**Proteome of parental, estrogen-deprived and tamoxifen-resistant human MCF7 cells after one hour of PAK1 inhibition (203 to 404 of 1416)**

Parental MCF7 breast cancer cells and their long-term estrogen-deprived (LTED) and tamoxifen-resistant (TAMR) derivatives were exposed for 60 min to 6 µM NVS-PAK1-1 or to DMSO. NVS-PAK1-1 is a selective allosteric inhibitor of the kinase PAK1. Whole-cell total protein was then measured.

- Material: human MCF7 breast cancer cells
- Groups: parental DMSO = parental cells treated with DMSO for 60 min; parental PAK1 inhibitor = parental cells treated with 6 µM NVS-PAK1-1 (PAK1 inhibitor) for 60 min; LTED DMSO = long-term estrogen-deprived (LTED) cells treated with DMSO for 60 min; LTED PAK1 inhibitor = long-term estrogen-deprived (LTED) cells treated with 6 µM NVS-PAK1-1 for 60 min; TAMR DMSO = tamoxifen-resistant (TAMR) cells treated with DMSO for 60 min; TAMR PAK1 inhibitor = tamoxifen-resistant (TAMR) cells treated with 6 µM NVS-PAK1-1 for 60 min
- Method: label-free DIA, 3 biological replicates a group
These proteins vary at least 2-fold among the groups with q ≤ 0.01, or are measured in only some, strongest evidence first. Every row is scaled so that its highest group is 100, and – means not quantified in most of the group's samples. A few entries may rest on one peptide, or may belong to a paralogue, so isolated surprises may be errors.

| symbol | protein name | parental DMSO | parental PAK1 inhibitor | LTED DMSO | LTED PAK1 inhibitor | TAMR DMSO | TAMR PAK1 inhibitor |
| --- | --- | --- | --- | --- | --- | --- | --- |
| INF2 | Inverted formin-2 | 100 | 99 | 69 | 67 | 30 | 34 |
| NIP7 | 60S ribosome subunit biogenesis protein NIP7 homolog | 52 | 51 | 33 | 31 | 100 | 100 |
| SLC9A1 | Sodium/hydrogen exchanger 1 | 30 | 30 | 100 | 96 | 62 | 62 |
| CTSD | Cathepsin D | 100 | 96 | 71 | 74 | 26 | 29 |
| SMPD1 | Sphingomyelin phosphodiesterase | 27 | 15 | 100 | 97 | 70 | 57 |
| SMTN | Smoothelin | 28 | 32 | 96 | 100 | 83 | 91 |
| MB21D2 | Nucleotidyltransferase MB21D2 | 24 | 25 | 100 | 89 | 38 | 39 |
| SRXN1 | Sulfiredoxin-1 | 20 | 23 | 100 | 92 | 24 | 16 |
| BCAP31 | B-cell receptor-associated protein 31 | 27 | 26 | 87 | 100 | 55 | 63 |
| EFEMP1 | EGF-containing fibulin-like extracellular matrix protein 1 | 20 | 18 | 69 | 64 | 100 | 95 |
| TPD52L1 | Tumor protein D53 | 97 | 100 | 70 | 70 | 25 | 27 |
| PPT1 | Palmitoyl-protein thioesterase 1 | 28 | 31 | 54 | 56 | 99 | 100 |
| PPP3CA | Protein phosphatase 3 catalytic subunit alpha | 30 | 29 | 100 | 100 | 60 | 59 |
| NOP2 | 28S rRNA (cytosine(4447)-C(5))-methyltransferase | 44 | 46 | 29 | 30 | 100 | 100 |
| DUS1L | tRNA-dihydrouridine(16/17) synthase [NAD(P)(+)]-like | 91 | 84 | 20 | 33 | 100 | 93 |
| RDH11 | Retinol dehydrogenase 11 | 44 | 43 | 100 | 98 | 32 | 31 |
| KRT19 | Keratin, type I cytoskeletal 19 | 90 | 86 | 99 | 100 | 29 | 31 |
| RCN1 | Reticulocalbin-1 | 68 | 80 | 22 | 23 | 100 | 99 |
| GPX4 | Phospholipid hydroperoxide glutathione peroxidase GPX4 | 100 | 94 | 26 | 23 | 26 | 26 |
| CAMK1D | Calcium/calmodulin-dependent protein kinase type 1D | 11 | 18 | 23 | 23 | 99 | 100 |
| IGFBP2 | Insulin-like growth factor-binding protein 2 | 23 | 33 | 93 | 100 | 56 | 82 |
| TUFT1 | Tuftelin | 19 | 22 | 67 | 53 | 96 | 100 |
| CDH3 | Cadherin-3 | 20 | 22 | 37 | 44 | 90 | 100 |
| ANKMY2 | Ankyrin repeat and MYND domain-containing protein 2 | 19 | 15 | 37 | 100 | 8 | 9 |
| SNRPB | Small nuclear ribonucleoprotein-associated proteins B and B' | 57 | 55 | 19 | 22 | 89 | 100 |
| PRCP | Lysosomal Pro-X carboxypeptidase | 41 | 39 | 29 | 30 | 100 | 98 |
| TPM1 | Tropomyosin alpha-1 chain | 43 | 44 | 91 | 100 | 22 | 21 |
| CDKN2AIP | CDKN2A-interacting protein | 77 | 79 | 24 | 26 | 88 | 100 |
| ACSL3 | Fatty acid CoA ligase Acsl3 | 34 | 32 | 100 | 98 | 28 | 27 |
| SCD5 | Stearoyl-CoA desaturase 5 | 100 | 93 | 55 | 56 | 23 | 24 |
| LONRF2 | LON peptidase N-terminal domain and RING finger protein 2 | 98 | 100 | 56 | 57 | 27 | 28 |
| USP5 | Ubiquitin carboxyl-terminal hydrolase 5 | 57 | 57 | 36 | 37 | 98 | 100 |
| PCK2 | Phosphoenolpyruvate carboxykinase [GTP], mitochondrial | 98 | 97 | 100 | 95 | 28 | 29 |
| COPG2 | Coatomer subunit gamma-2 | 92 | 94 | 36 | 35 | 100 | 96 |
| CAPG | Macrophage-capping protein | 99 | 100 | 24 | 23 | 42 | 49 |
| SHPK | Sedoheptulokinase | 99 | 100 | 35 | 35 | 92 | 93 |
| UFSP2 | Ufm1-specific protease 2 | 96 | 100 | 32 | 30 | 85 | 79 |
| ATP2B1 | Plasma membrane calcium-transporting ATPase 1 | 33 | 33 | 94 | 94 | 100 | 97 |
| KRT8 | Keratin, type II cytoskeletal 8 | 100 | 97 | 77 | 84 | 29 | 30 |
| SLC6A6 | Sodium- and chloride-dependent taurine transporter | 28 | 30 | 90 | 100 | 51 | 50 |
| UBL3 | Ubiquitin-like protein 3 | 75 | 83 | 100 | 98 | 25 | 24 |
| RNF223 | RING finger protein 223 | 100 | 99 | 18 | 30 | 18 | 18 |
| INPP4B | Inositol polyphosphate 4-phosphatase type II | 40 | 40 | 98 | 100 | 36 | 35 |
| ENO2 | Gamma-enolase | 27 | 27 | 57 | 62 | 96 | 100 |
| NSDHL | Sterol-4-alpha-carboxylate 3-dehydrogenase, decarboxylating | 35 | 35 | 100 | 96 | 73 | 72 |
| GPC6 | Glypican-6 | 100 | 96 | 28 | 31 | 26 | 27 |
| HIBADH | 3-hydroxyisobutyrate dehydrogenase, mitochondrial | 28 | 32 | 99 | 100 | 30 | 33 |
| CHDH | Choline dehydrogenase, mitochondrial | 100 | 98 | 27 | 27 | 75 | 73 |
| NEIL2 | Endonuclease 8-like 2 | 100 | 98 | 24 | 23 | 37 | 34 |
| TPBG | Trophoblast glycoprotein | 96 | 100 | 52 | 58 | 26 | 26 |
| TTYH3 | Protein tweety homolog 3 | 100 | 94 | 42 | 32 | 19 | 17 |
| POLA1 | DNA polymerase alpha catalytic subunit | 90 | 91 | 36 | 37 | 100 | 100 |
| UNC119 | Protein unc-119 homolog A | 100 | 99 | 35 | 31 | 32 | 28 |
| CCND1 | G1/S-specific cyclin-D1 | 93 | 90 | 96 | 100 | 24 | 25 |
| PTPRF | Receptor-type tyrosine-protein phosphatase F | 97 | 100 | 34 | 35 | 57 | 59 |
| FREM2 | FRAS1-related extracellular matrix protein 2 | 51 | 52 | 30 | 34 | 100 | 97 |
| SLC19A2 | Thiamine transporter 1 | 100 | 96 | 72 | 72 | 36 | 28 |
| FAM50A | Protein FAM50A | 33 | 35 | 98 | 100 | 83 | 89 |
| SIPA1L1 | Signal-induced proliferation-associated 1-like protein 1 | 32 | 33 | 100 | 99 | 53 | 50 |
| LGALS3 | Galectin-3 | 46 | 50 | 100 | 89 | 24 | 19 |
| ATP13A1 | Endoplasmic reticulum transmembrane helix translocase | 98 | 100 | 31 | 30 | 47 | 46 |
| SPART | Spartin | 100 | 93 | 35 | 32 | 29 | 31 |
| TMPPE | Transmembrane protein with metallophosphoesterase domain | 42 | 44 | 97 | 100 | 26 | 24 |
| AJUBA | LIM domain-containing protein ajuba | 37 | 38 | 77 | 100 | 17 | 16 |
| IFT25 | Intraflagellar transport protein 25 homolog | 24 | 24 | 32 | 32 | 100 | 94 |
| PANX1 | Pannexin-1 | 37 | 42 | 90 | 100 | 22 | 20 |
| STC2 | Stanniocalcin-2 | 20 | 15 | 84 | 100 | 26 | 26 |
| GBP2 | Guanylate-binding protein 2 | 35 | 32 | 93 | 100 | 15 | 11 |
| TMPRSS13 | Transmembrane protease serine 13 | 22 | – | 16 | 17 | 100 | 88 |
| SLCO4A1 | Solute carrier organic anion transporter family member 4A1 | 16 | 24 | 53 | 60 | 100 | 94 |
| TYMS | Thymidylate synthase | 88 | 87 | 100 | 99 | 35 | 34 |
| IDUA | Alpha-L-iduronidase | 45 | 48 | 100 | 92 | 27 | 22 |
| TRIM21 | E3 ubiquitin-protein ligase TRIM21 | 100 | 100 | 15 | 13 | 45 | 48 |
| GDI1 | Rab GDP dissociation inhibitor alpha | 28 | 29 | 94 | 100 | 50 | 49 |
| PTGFRN | Prostaglandin F2 receptor negative regulator | 35 | 34 | 74 | 77 | 94 | 100 |
| ANXA1 | Annexin A1 | 96 | 100 | 24 | 28 | 24 | 22 |
| SH3BGRL | Adapter SH3BGRL | 33 | 38 | 91 | 100 | 19 | 17 |
| PACSIN1 | Protein kinase C and casein kinase substrate in neurons protein 1 | 23 | 23 | 29 | 28 | 86 | 100 |
| KRT18 | Keratin, type I cytoskeletal 18 | 100 | 98 | 85 | 86 | 28 | 31 |
| ING2 | Inhibitor of growth protein 2 | 100 | 100 | 22 | 26 | 78 | 83 |
| GEMIN5 | Gem-associated protein 5 | 100 | 97 | 41 | 39 | 81 | 81 |
| PHB2 | Prohibitin-2 | 53 | 52 | 36 | 36 | 100 | 96 |
| CRYL1 | Lambda-crystallin homolog | 33 | 33 | 45 | 46 | 99 | 100 |
| PDP1 | [Pyruvate dehydrogenase [acetyl-transferring]]-phosphatase 1, mitochondrial | 30 | 32 | 100 | 93 | 78 | 77 |
| ENPP1 | Ectonucleotide pyrophosphatase/phosphodiesterase family member 1 | 28 | 26 | 99 | 100 | 31 | 34 |
| SEC24D | Protein transport protein Sec24D | 100 | 95 | 64 | 59 | 35 | 33 |
| NQO1 | NAD(P)H dehydrogenase [quinone] 1 | 65 | 61 | 29 | 33 | 100 | 99 |
| SPTBN2 | Spectrin beta chain, non-erythrocytic 2 | 100 | 93 | 29 | 31 | 45 | 49 |
| SNCG | Gamma-synuclein | – | – | 23 | 21 | 95 | 100 |
| NCAPG2 | Condensin-2 complex subunit G2 | 99 | 100 | 36 | 34 | 92 | 91 |
| IGLL5 | Immunoglobulin lambda-like polypeptide 5 | 14 | 30 | 23 | 22 | 72 | 100 |
| OGDHL | 2-oxoglutarate dehydrogenase-like, mitochondrial | 95 | 100 | 31 | 16 | – | – |
| IFIT5 | Interferon-induced protein with tetratricopeptide repeats 5 | 100 | 100 | 36 | 38 | 50 | 49 |
| IFI30 | Gamma-interferon-inducible lysosomal thiol reductase | 77 | 84 | 100 | 77 | 25 | 18 |
| HNMT | Histamine N-methyltransferase | 100 | 90 | – | – | 17 | 14 |
| APOE | Apolipoprotein E | 100 | 96 | 36 | 37 | 29 | 35 |
| TCAF1 | TRPM8 channel-associated factor 1 | 97 | 97 | 38 | 38 | 96 | 100 |
| PXMP2 | Peroxisomal membrane protein 2 | 35 | 36 | 94 | 100 | 35 | 37 |
| TSPO | Translocator protein | 18 | 18 | 85 | 67 | 94 | 100 |
| UBE2T | Ubiquitin-conjugating enzyme E2 T | 79 | 86 | 30 | 32 | 89 | 100 |
| NDOR1 | NADPH-dependent diflavin oxidoreductase 1 | 85 | 73 | 26 | 18 | 100 | 97 |
| CD9 | CD9 antigen | 36 | 33 | 19 | 26 | 96 | 100 |
| DCTD | Deoxycytidylate deaminase | 77 | 82 | 37 | 33 | 100 | 92 |
| MGST1 | Microsomal glutathione S-transferase 1 | 51 | 48 | 100 | 96 | 26 | 32 |
| GLO1 | Lactoylglutathione lyase | 25 | 30 | 59 | 54 | 100 | 86 |
| ECE1 | Endothelin-converting enzyme 1 | 94 | 100 | 31 | 37 | 58 | 63 |
| PHLDA2 | Pleckstrin homology-like domain family A member 2 | 53 | 53 | 99 | 100 | 31 | 33 |
| NNT | NAD(P) transhydrogenase, mitochondrial | 40 | 41 | 50 | 50 | 99 | 100 |
| H1-0 | Histone H1.0 | 99 | 100 | 88 | 90 | 25 | 21 |
| NRP1 | Neuropilin-1 | 32 | 33 | 61 | 62 | 97 | 100 |
| PTK7 | Inactive tyrosine-protein kinase 7 | 64 | 71 | 28 | 32 | 93 | 100 |
| CPB2 | Carboxypeptidase B2 | 86 | 100 | 27 | 30 | 59 | 71 |
| WFS1 | Wolframin | 52 | 51 | 98 | 100 | 37 | 36 |
| OXCT1 | Succinyl-CoA:3-ketoacid coenzyme A transferase 1, mitochondrial | 32 | 32 | 98 | 100 | 84 | 83 |
| CD44 | CD44 antigen | 36 | 39 | 100 | 100 | 27 | 30 |
| IRAK1 | Interleukin-1 receptor-associated kinase 1 | 32 | 35 | 98 | 100 | 66 | 67 |
| NTHL1 | Endonuclease III-like protein 1 | 86 | 89 | 18 | 25 | 99 | 100 |
| RAB39B | Ras-related protein Rab-39B | 25 | 25 | 100 | 95 | 54 | 52 |
| MECP2 | Methyl-CpG-binding protein 2 | 31 | 26 | 86 | 98 | 100 | 97 |
| PLEKHS1 | Pleckstrin homology domain-containing family S member 1 | – | – | 6 | 25 | 90 | 100 |
| DOCK6 | Dedicator of cytokinesis protein 6 | 77 | 77 | 98 | 100 | 37 | 31 |
| ABCG1 | ATP-binding cassette sub-family G member 1 | 23 | 20 | 23 | 19 | 100 | 96 |
| FBP2 | Fructose-1,6-bisphosphatase isozyme 2 | 15 | 13 | 31 | 43 | 86 | 100 |
| SNX8 | Sorting nexin-8 | 98 | 100 | 58 | 57 | 38 | 35 |
| MYADM | Myeloid-associated differentiation marker | 100 | 96 | 78 | 70 | 30 | 29 |
| FAR1 | Fatty acyl-CoA reductase 1 | 40 | 41 | 75 | 76 | 98 | 100 |
| MYH14 | Myosin-14 | 100 | 97 | 57 | 56 | 39 | 40 |
| STBD1 | Starch-binding domain-containing protein 1 | 28 | 27 | 100 | 97 | 40 | 36 |
| CTSH | Pro-cathepsin H | 66 | 68 | 23 | 24 | 100 | 93 |
| CRYBG1 | Beta/gamma crystallin domain-containing protein 1 | 37 | 34 | 98 | 100 | 45 | 43 |
| SELENOO | Protein adenylyltransferase SelO, mitochondrial | 100 | 98 | 37 | 42 | 80 | 73 |
| SIDT2 | SID1 transmembrane family member 2 | 44 | 45 | 91 | 100 | 28 | 28 |
| TACC2 | Transforming acidic coiled-coil-containing protein 2 | 91 | 100 | 51 | 48 | 29 | 29 |
| IRS1 | Insulin receptor substrate 1 | 98 | 100 | 58 | 57 | 32 | 33 |
| NEDD4 | E3 ubiquitin-protein ligase NEDD4 | 41 | 41 | 98 | 100 | 34 | 31 |
| TTC39B | Tetratricopeptide repeat protein 39B | 59 | 61 | 96 | 100 | 25 | 19 |
| ACSF2 | Medium-chain acyl-CoA ligase ACSF2, mitochondrial | 35 | 30 | 100 | 96 | 36 | 36 |
| AIFM1 | Apoptosis-inducing factor 1, mitochondrial | 47 | 47 | 40 | 40 | 100 | 100 |
| TKT | Transketolase | 55 | 57 | 100 | 95 | 37 | 39 |
| CLMN | Calmin | 33 | 24 | 75 | 86 | 92 | 100 |
| YBX2 | Y-box-binding protein 2 | 99 | 100 | 28 | 29 | 44 | 42 |
| LONP1 | Lon protease homolog, mitochondrial | 60 | 59 | 100 | 98 | 39 | 41 |
| MTCL1 | Microtubule cross-linking factor 1 | 21 | 26 | 80 | 76 | 98 | 100 |
| CBX6 | Chromobox protein homolog 6 | 31 | 30 | 100 | 95 | 32 | 28 |
| KEAP1 | Kelch-like ECH-associated protein 1 | 39 | 39 | 54 | 52 | 100 | 98 |
| GMIP | GEM-interacting protein | 95 | 100 | 31 | 29 | 55 | 52 |
| MIOS | GATOR2 complex protein MIOS | 41 | 42 | 100 | 100 | 47 | 46 |
| TWNK | Twinkle mtDNA helicase | 77 | 94 | – | 25 | 100 | 94 |
| CYP2J2 | Cytochrome P450 2J2 | 17 | – | 68 | 55 | 89 | 100 |
| CASP8 | Caspase-8 | 99 | 100 | 33 | 32 | 45 | 42 |
| ITPK1 | Inositol-tetrakisphosphate 1-kinase | 97 | 100 | 46 | 44 | 35 | 35 |
| MAOA | Amine oxidase [flavin-containing] A | 100 | 93 | – | 8 | – | – |
| RAPH1 | Ras-associated and pleckstrin homology domains-containing protein 1 | 32 | 33 | 100 | 94 | 40 | 40 |
| PTPRJ | Receptor-type tyrosine-protein phosphatase eta | 35 | 34 | 72 | 74 | 93 | 100 |
| RNF213 | E3 ubiquitin-protein ligase RNF213 | 100 | 98 | 42 | 43 | 99 | 98 |
| OCIAD2 | OCIA domain-containing protein 2 | 39 | 39 | 97 | 100 | 51 | 54 |
| SLC25A21 | Mitochondrial 2-oxodicarboxylate carrier | 100 | 93 | 60 | 59 | 30 | 33 |
| PSME1 | Proteasome activator complex subunit 1 | 100 | 100 | 35 | 37 | 71 | 73 |
| PLPP2 | Phospholipid phosphatase 2 | 34 | 19 | 100 | 97 | 71 | 84 |
| TPI1 | Triosephosphate isomerase | 38 | 39 | 30 | 33 | 88 | 100 |
| IGF2 | Insulin-like growth factor 2 | 83 | 75 | 14 | 17 | 88 | 100 |
| LIMA1 | LIM domain and actin-binding protein 1 | 35 | 37 | 61 | 65 | 95 | 100 |
| SLC27A3 | Long-chain fatty acid transport protein 3 | 73 | 73 | 100 | 100 | 39 | 40 |
| SLC25A18 | Mitochondrial glutamate carrier 2 | 95 | 100 | 46 | 44 | 29 | 27 |
| PGM1 | Phosphoglucomutase-1 | 45 | 47 | 98 | 100 | 40 | 43 |
| GARS1 | Glycine--tRNA ligase | 42 | 42 | 100 | 98 | 40 | 40 |
| APBB2 | Amyloid beta precursor protein binding family B member 2 | 100 | 92 | 71 | 69 | 28 | 30 |
| HMGB3 | High mobility group protein B3 | 28 | 26 | 100 | 92 | 46 | 55 |
| TMA16 | Translation machinery-associated protein 16 | 97 | 100 | 37 | 38 | 71 | 71 |
| AKR1C2 | Aldo-keto reductase family 1 member C2 | 7 | 7 | 92 | 100 | 17 | 17 |
| CUX1 | Homeobox protein cut-like 1 | 100 | 93 | 38 | 32 | 93 | 96 |
| CALD1 | Caldesmon | 92 | 100 | – | – | 22 | 26 |
| LRRK1 | Leucine-rich repeat serine/threonine-protein kinase 1 | 43 | 42 | 97 | 100 | 40 | 38 |
| ZNF384 | Zinc finger protein 384 | 33 | 35 | 32 | 34 | 100 | 98 |
| PICK1 | PRKCA-binding protein | 36 | 39 | 100 | 96 | 50 | 47 |
| RAB19 | Ras-related protein Rab-19 | 95 | 100 | 34 | 28 | 23 | 17 |
| STEAP3 | Metalloreductase STEAP3 | 65 | 63 | 35 | 34 | 96 | 100 |
| CARMIL2 | Capping protein, Arp2/3 and myosin-I linker protein 2 | – | – | 34 | 15 | 90 | 100 |
| HS1BP3 | HCLS1-binding protein 3 | 100 | 98 | 65 | 63 | 40 | 36 |
| TSPYL2 | Testis-specific Y-encoded-like protein 2 | 39 | 42 | 100 | 79 | – | 11 |
| CAD | Multifunctional protein CAD | 99 | 100 | 78 | 75 | 44 | 43 |
| PHB1 | Prohibitin 1 | 57 | 54 | 38 | 36 | 100 | 97 |
| AKR1B10 | Aldo-keto reductase family 1 member B10 | 88 | 100 | – | 18 | – | – |
| HEBP1 | Heme-binding protein 1 | 39 | 42 | 98 | 100 | 35 | 37 |
| GSS | Glutathione synthetase | 66 | 67 | 100 | 100 | 39 | 39 |
| TMEM164 | Transmembrane protein 164 | 71 | 67 | 20 | 23 | 100 | 98 |
| OBSL1 | Obscurin-like protein 1 | 30 | 23 | 100 | 95 | 63 | 56 |
| NUDT8 | Mitochondrial coenzyme A diphosphatase NUDT8 | 49 | 45 | 27 | 31 | 98 | 100 |
| CTSB | Cathepsin B | 99 | 100 | 42 | 45 | 37 | 38 |
| PAFAH2 | Platelet-activating factor acetylhydrolase 2, cytoplasmic | 27 | 28 | 98 | 100 | 28 | 24 |
| TUSC3 | Dolichyl-diphosphooligosaccharide--protein glycosyltransferase subunit TUSC3 | 42 | 39 | 86 | 100 | 34 | 31 |
| ZNF584 | Zinc finger protein 584 | 100 | 95 | 18 | 16 | 18 | – |
| TJP3 | Tight junction protein ZO-3 | 100 | 99 | 53 | 54 | 40 | 38 |
| DHPS | Deoxyhypusine synthase | 70 | 70 | 100 | 94 | 38 | 38 |
| ASAP1 | Arf-GAP with SH3 domain, ANK repeat and PH domain-containing protein 1 | 35 | 38 | 99 | 100 | 66 | 68 |
| ICAM1 | Intercellular adhesion molecule 1 | 25 | 24 | 65 | 100 | 25 | 24 |
| GCAT | 2-amino-3-ketobutyrate coenzyme A ligase, mitochondrial | 50 | 53 | 43 | 39 | 99 | 100 |
| IGSF8 | Immunoglobulin superfamily member 8 | 100 | 93 | 46 | 51 | 37 | 39 |
| CXCR4 | C-X-C chemokine receptor type 4 | – | – | 100 | 59 | 7 | – |
| D2HGDH | D-2-hydroxyglutarate dehydrogenase, mitochondrial | 61 | 65 | 35 | 35 | 100 | 97 |
| MFSD10 | Major facilitator superfamily domain-containing protein 10 | 44 | 40 | 100 | 100 | 39 | 38 |
| NSFL1C | NSFL1 cofactor p47 | 55 | 54 | 96 | 100 | 41 | 43 |